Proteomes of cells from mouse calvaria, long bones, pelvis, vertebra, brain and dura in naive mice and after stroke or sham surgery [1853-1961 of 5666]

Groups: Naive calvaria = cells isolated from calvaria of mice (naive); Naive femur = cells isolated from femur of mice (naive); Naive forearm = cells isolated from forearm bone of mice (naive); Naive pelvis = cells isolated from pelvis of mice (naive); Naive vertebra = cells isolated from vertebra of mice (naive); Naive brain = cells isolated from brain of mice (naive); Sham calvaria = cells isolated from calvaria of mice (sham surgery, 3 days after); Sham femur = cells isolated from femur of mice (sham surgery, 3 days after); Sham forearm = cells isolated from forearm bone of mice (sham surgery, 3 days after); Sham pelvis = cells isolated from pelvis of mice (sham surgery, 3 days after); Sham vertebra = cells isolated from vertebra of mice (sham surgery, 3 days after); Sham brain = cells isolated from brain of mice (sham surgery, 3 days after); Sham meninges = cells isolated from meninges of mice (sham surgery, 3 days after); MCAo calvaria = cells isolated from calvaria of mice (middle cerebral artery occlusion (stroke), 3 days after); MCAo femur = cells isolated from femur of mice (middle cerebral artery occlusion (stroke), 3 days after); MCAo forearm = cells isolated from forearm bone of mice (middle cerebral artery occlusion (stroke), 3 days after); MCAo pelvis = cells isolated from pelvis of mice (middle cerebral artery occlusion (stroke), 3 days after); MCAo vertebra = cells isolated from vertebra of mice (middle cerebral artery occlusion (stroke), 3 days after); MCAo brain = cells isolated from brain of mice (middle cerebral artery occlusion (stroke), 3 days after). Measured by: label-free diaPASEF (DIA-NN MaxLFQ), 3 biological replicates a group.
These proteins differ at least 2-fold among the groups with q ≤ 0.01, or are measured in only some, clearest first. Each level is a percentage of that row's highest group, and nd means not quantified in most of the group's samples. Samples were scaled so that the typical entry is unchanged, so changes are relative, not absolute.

gene,protein_id,Naive calvaria,Naive femur,Naive forearm,Naive pelvis,Naive vertebra,Naive brain,Sham calvaria,Sham femur,Sham forearm,Sham pelvis,Sham vertebra,Sham brain,Sham meninges,MCAo calvaria,MCAo femur,MCAo forearm,MCAo pelvis,MCAo vertebra,MCAo brain
Cmc4,Q61908,nd,14,14,13,13,22,nd,16,12,12,12,33,nd,nd,nd,18,16,21,100
Galk1,Q9R0N0,74,70,76,74,67,35,65,87,76,83,68,31,44,90,56,100,90,69,42
Tnks,Q6PFX9,20,25,26,25,23,10,32,100,59,61,35,24,26,nd,22,54,23,nd,17
Me3,Q8BMF3,nd,nd,nd,nd,19,100,nd,nd,nd,nd,18,73,nd,nd,nd,nd,nd,28,77
Cavin1,O54724,35,33,26,23,99,49,29,12,17,26,75,27,79,39,nd,32,21,100,31
Fam136a,Q9CR98,nd,31,22,27,27,51,nd,27,25,25,30,83,54,29,28,28,31,38,100
Tmsb4x,P20065,10,18,14,12,13,4,11,76,41,13,26,100,nd,11,12,16,10,8,10
Gpm6b,P35803,nd,nd,nd,nd,nd,51,nd,nd,nd,nd,5,90,nd,nd,nd,nd,nd,nd,100
Pdlim1,O70400,68,100,89,88,84,22,49,81,98,88,72,25,48,69,59,73,74,57,33
Rpl18a,P62717,60,32,36,40,37,18,57,55,74,52,80,14,38,50,88,59,65,100,14
Nt5m,Q8VCE6,nd,nd,nd,nd,nd,83,nd,nd,nd,nd,9,78,24,nd,nd,nd,nd,nd,100
Sash3,Q8K352,24,53,46,52,42,nd,47,79,100,74,78,nd,nd,28,47,53,54,35,nd
Ndufaf4,Q9D1H6,19,19,22,19,43,55,nd,15,19,21,34,86,19,18,19,18,20,31,100
Fkbp10,Q61576,60,17,26,21,49,nd,32,12,23,nd,23,13,100,33,nd,31,nd,nd,19
Mtpn,P62774,29,57,48,48,40,55,50,74,80,84,71,75,25,45,55,62,68,46,100
Lgi1,Q9JIA1,nd,nd,nd,nd,nd,100,nd,16,nd,4,7,62,nd,nd,nd,nd,nd,nd,61
Ptprd,Q64487,nd,nd,100,61,21,26,11,nd,nd,nd,nd,28,13,nd,nd,nd,nd,7,29
Isoc2a,P85094,16,19,24,20,36,36,40,16,20,16,31,24,100,nd,52,19,20,22,30
Ccsap,Q8QZT2,nd,nd,nd,nd,nd,32,nd,9,nd,nd,nd,100,nd,nd,nd,10,nd,nd,76
Aldh9a1,Q9JLJ2,75,58,60,66,63,42,73,68,68,59,63,33,65,100,72,83,84,76,30
Rabl6,Q5U3K5,nd,35,30,33,29,83,nd,36,35,29,31,100,72,nd,29,22,27,23,93
Clasp2,Q8BRT1,26,41,27,31,35,76,nd,37,42,28,29,96,nd,47,40,33,27,30,100
Prxl2b,Q9DB60,30,33,32,36,63,100,27,24,26,30,51,81,41,33,36,26,23,42,83
Acbd6,Q9D061,nd,48,35,36,42,85,nd,29,34,26,23,69,nd,nd,39,30,35,26,100
Dbi,P31786,11,31,27,25,23,38,14,34,37,35,31,50,11,16,18,28,24,23,100
Lrrc58,Q3UGP9,nd,nd,75,nd,nd,12,nd,84,nd,100,76,8,nd,nd,nd,nd,nd,nd,nd
Rpl35a,O55142,100,42,47,47,57,36,83,50,46,39,59,23,54,64,56,55,59,61,17
Dnmt1,P13864,67,78,76,76,62,40,55,85,100,80,79,nd,nd,40,74,77,78,66,nd
L2hgdh,Q91YP0,27,22,28,38,80,100,nd,22,19,28,55,75,56,nd,nd,21,27,66,69
Map3k2,Q61083,nd,12,21,17,20,19,nd,10,17,13,14,nd,nd,100,72,nd,nd,nd,nd
Fyttd1,Q91Z49,19,40,42,50,36,nd,nd,100,67,75,42,21,nd,nd,nd,44,37,21,7
Myom2,Q14BI5,nd,nd,19,16,80,nd,30,13,13,19,60,nd,nd,12,nd,22,14,100,42
Fv1,P70213,nd,4,21,15,nd,nd,6,6,30,23,100,nd,nd,12,nd,10,7,nd,nd
Syngap1,F6SEU4,nd,9,6,nd,nd,79,nd,3,23,2,nd,70,nd,nd,nd,nd,5,nd,100
Nsfl1c,Q9CZ44,25,59,52,53,42,55,35,57,53,47,42,83,20,35,27,48,35,24,100
Elmo2,Q8BHL5,nd,37,21,nd,13,89,nd,68,54,52,48,99,nd,nd,100,82,53,47,82
Mier1,Q5UAK0,56,42,33,47,30,23,65,40,42,42,46,nd,100,43,nd,34,36,38,13
Ctnna2,Q61301,nd,nd,nd,nd,14,67,nd,7,nd,nd,7,65,21,nd,nd,nd,nd,nd,100
Cpm,Q80V42,100,60,91,69,98,57,nd,29,10,nd,33,46,nd,nd,30,23,27,52,69
Sh3gl2,Q62420,nd,nd,23,nd,nd,76,nd,nd,nd,15,5,93,nd,nd,nd,nd,nd,nd,100
Rsf1,E9PWW9,39,49,38,47,36,nd,45,47,55,48,46,24,100,nd,30,38,34,28,15
Sri,Q6P069,64,72,76,77,73,31,60,84,76,71,70,30,31,70,100,87,84,70,50
Tssc4,Q9JHE7,52,83,64,77,64,nd,nd,71,100,95,73,13,nd,nd,51,55,49,40,21
Gbf1,Q6DFZ1,45,45,42,37,42,19,37,43,38,34,37,18,100,37,54,44,55,45,15
Sec23b,Q9D662,65,36,66,63,51,21,96,70,65,62,68,100,48,59,53,79,80,68,12
Nt5c,Q9JM14,27,62,63,58,45,55,42,73,81,87,60,72,20,31,84,57,74,52,100
Baz1b,Q9Z277,94,77,79,82,70,32,100,80,92,86,76,33,52,50,95,89,89,67,22
Plpbp,Q9Z2Y8,20,36,39,36,42,57,27,36,37,39,39,48,26,28,36,41,40,41,100
Serinc3,Q9QZI9,84,63,61,69,55,23,56,99,95,100,78,24,28,82,81,67,91,60,22
Ap1s1,P61967,38,15,26,22,19,100,23,21,19,25,18,47,nd,37,35,41,26,47,69
Klhl41,A2AUC9,nd,25,16,14,80,nd,nd,nd,13,18,54,nd,nd,nd,nd,18,19,100,nd
Ubxn2b,Q0KL01,28,61,47,50,39,71,36,26,38,34,29,55,22,18,100,35,27,22,63
Coq10b,Q3THF9,nd,nd,nd,nd,100,18,nd,nd,10,20,76,nd,nd,nd,nd,nd,nd,67,14
Scpep1,Q920A5,65,73,67,67,59,19,34,59,46,60,59,nd,82,77,100,86,81,65,43
Iqcb1,Q8BP00,nd,nd,nd,nd,nd,7,nd,nd,nd,nd,nd,3,100,nd,nd,nd,nd,nd,4
Dars1,Q922B2,100,71,79,76,75,40,79,75,74,59,64,36,38,89,57,76,81,80,29
Ndufaf3,Q9JKL4,33,25,25,32,56,71,nd,26,14,26,43,83,nd,nd,39,33,36,49,100
Map2k4,P47809,40,29,35,26,34,100,42,48,58,50,64,83,nd,86,40,33,40,33,93
Ephx2,P34914,nd,nd,14,nd,49,67,nd,21,10,33,31,65,100,nd,nd,nd,38,44,56
Dync1i1,O88485,nd,nd,nd,nd,nd,59,nd,nd,nd,nd,11,80,nd,nd,nd,nd,nd,nd,100
Epb41l1,Q9Z2H5,nd,6,nd,10,nd,89,nd,23,nd,22,12,95,37,nd,6,20,nd,nd,100
Gtf3c1,Q8K284,100,16,17,18,17,nd,nd,12,14,14,12,nd,nd,nd,nd,15,12,nd,nd
Pcdh1,Q8CFX3,nd,nd,nd,nd,nd,47,nd,nd,nd,nd,nd,94,nd,4,nd,nd,nd,nd,100
Rps15a,P62245,100,54,69,63,66,32,98,65,73,62,62,23,52,76,46,55,54,95,19
Ech1,O35459,31,40,41,39,85,30,38,44,39,49,82,38,74,62,58,61,64,100,50
Tjp2,Q9Z0U1,nd,20,21,16,19,74,nd,47,27,nd,18,51,58,nd,27,9,8,17,100
Rabggta,Q9JHK4,22,20,26,20,24,100,nd,24,21,26,19,76,24,nd,36,24,33,30,80
Bcat2,O35855,69,36,41,42,77,31,65,52,54,58,89,25,100,73,47,47,55,73,26
Cd180,Q62192,81,85,78,74,81,19,100,51,59,64,58,nd,nd,80,48,60,68,53,nd
Erc1,Q99MI1,nd,27,30,28,28,51,nd,28,29,30,20,81,nd,nd,nd,26,16,nd,100
Rps10,P63325,82,90,92,91,100,25,76,79,82,65,94,16,48,61,41,82,90,95,30
Twf1,Q91YR1,39,29,38,31,42,100,25,26,32,26,29,50,49,43,20,28,37,31,71
Crip2,Q9DCT8,nd,16,20,21,24,71,nd,14,14,13,19,66,100,nd,17,20,12,nd,78
Pitpna,P53810,37,35,41,37,36,100,44,37,37,34,35,71,34,34,31,39,41,36,86
Topbp1,Q6ZQF0,12,63,80,68,nd,26,nd,47,70,57,100,41,nd,22,74,55,60,nd,61
Ube2n,P61089,35,38,40,43,38,78,42,60,53,49,42,100,25,32,23,42,49,41,98
Sars1,P26638,67,85,81,84,66,100,68,76,82,80,68,68,30,54,55,74,73,55,93
Ociad1,Q9CRD0,22,25,27,23,35,47,41,28,28,31,39,59,47,23,36,33,28,34,100
Cpe,Q00493,nd,nd,nd,nd,nd,59,nd,nd,nd,nd,13,84,19,nd,nd,nd,nd,nd,100
Tmem109,Q3UBX0,nd,24,26,23,51,31,nd,22,31,22,60,100,74,nd,26,29,25,50,60
Cd101,A8E0Y8,nd,30,nd,nd,23,100,nd,nd,15,nd,nd,77,nd,nd,28,30,21,nd,84
Htra4,A2RT60,21,nd,nd,nd,8,nd,nd,nd,nd,4,9,nd,nd,100,nd,nd,7,21,nd
Srrt,Q99MR6,67,92,80,83,67,38,75,99,93,84,79,27,50,80,73,100,84,73,15
Ccdc50,Q810U5,74,93,74,92,73,21,40,81,70,60,65,34,31,58,54,100,70,69,95
Haus1,Q8BHX1,nd,30,27,30,49,66,nd,15,30,25,41,87,100,36,20,26,27,79,80
Ppp4c,P97470,100,52,63,48,40,38,51,51,57,50,34,20,nd,71,61,65,73,54,17
Itgav,P43406,42,37,36,35,53,79,55,32,31,36,48,100,98,47,45,40,35,44,93
Myd88,P22366,85,88,100,85,70,22,79,92,83,91,90,nd,nd,77,93,57,84,66,nd
Srsf5,O35326,45,93,76,91,66,nd,51,99,93,90,86,27,39,58,100,71,74,64,31
Phb2,O35129,51,33,37,36,70,100,48,27,27,33,53,50,59,38,28,34,42,60,58
Cbl,P22682,52,53,49,51,50,24,43,64,66,59,45,24,nd,37,100,56,54,45,21
Slc24a2,Q8BUN9,nd,nd,nd,nd,nd,100,nd,nd,nd,nd,11,93,nd,nd,nd,nd,nd,nd,82
Ncbp1,Q3UYV9,99,69,78,71,60,23,76,47,52,46,53,nd,58,74,100,75,91,71,29
Ecm1,Q61508,47,10,15,16,27,nd,100,15,15,20,16,nd,88,74,nd,10,16,23,nd
Cntnap2,Q9CPW0,nd,nd,nd,nd,13,91,nd,17,26,32,20,100,nd,nd,33,43,36,24,77
Fmnl3,Q6ZPF4,nd,15,nd,nd,nd,51,100,9,17,nd,39,nd,nd,nd,11,nd,17,24,nd
Tnpo1,Q8BFY9,81,61,58,62,54,31,71,73,74,69,63,54,48,100,77,76,78,71,28
Sh3bp1,P55194,82,82,84,84,75,28,80,95,100,90,70,46,26,66,63,98,94,66,44
Ctsb,P10605,56,100,90,83,82,25,64,69,68,71,76,32,81,55,35,79,71,62,33
Rbp1,Q00915,19,12,12,9,25,47,nd,nd,nd,nd,16,40,100,35,nd,nd,14,22,43
Celf2,Q9Z0H4,76,54,68,74,57,26,59,63,66,61,61,23,nd,65,100,71,82,73,27
Rps16,P14131,100,39,43,48,62,33,39,49,36,40,47,20,49,66,38,45,32,63,16
Sco1,Q5SUC9,42,nd,14,29,29,36,nd,19,16,18,40,100,45,nd,27,38,24,32,60
Ift140,E9PY46,78,10,12,18,17,14,100,nd,nd,nd,nd,nd,87,54,nd,nd,8,19,nd
Rpl34,Q9D1R9,91,39,45,43,42,24,56,100,96,66,96,36,62,59,74,73,52,92,17
Gdpd1,Q9CRY7,nd,nd,nd,nd,12,76,nd,nd,nd,nd,33,100,nd,nd,nd,nd,nd,nd,61
Lgalsl,Q8VED9,nd,7,9,nd,5,75,nd,16,nd,nd,6,37,nd,30,nd,8,nd,11,100
Tbc1d15,Q9CXF4,28,28,28,27,22,17,30,30,26,26,24,17,100,32,30,31,33,29,17
Cpt1a,P97742,45,32,30,26,42,29,46,25,25,28,38,42,100,48,37,38,39,50,19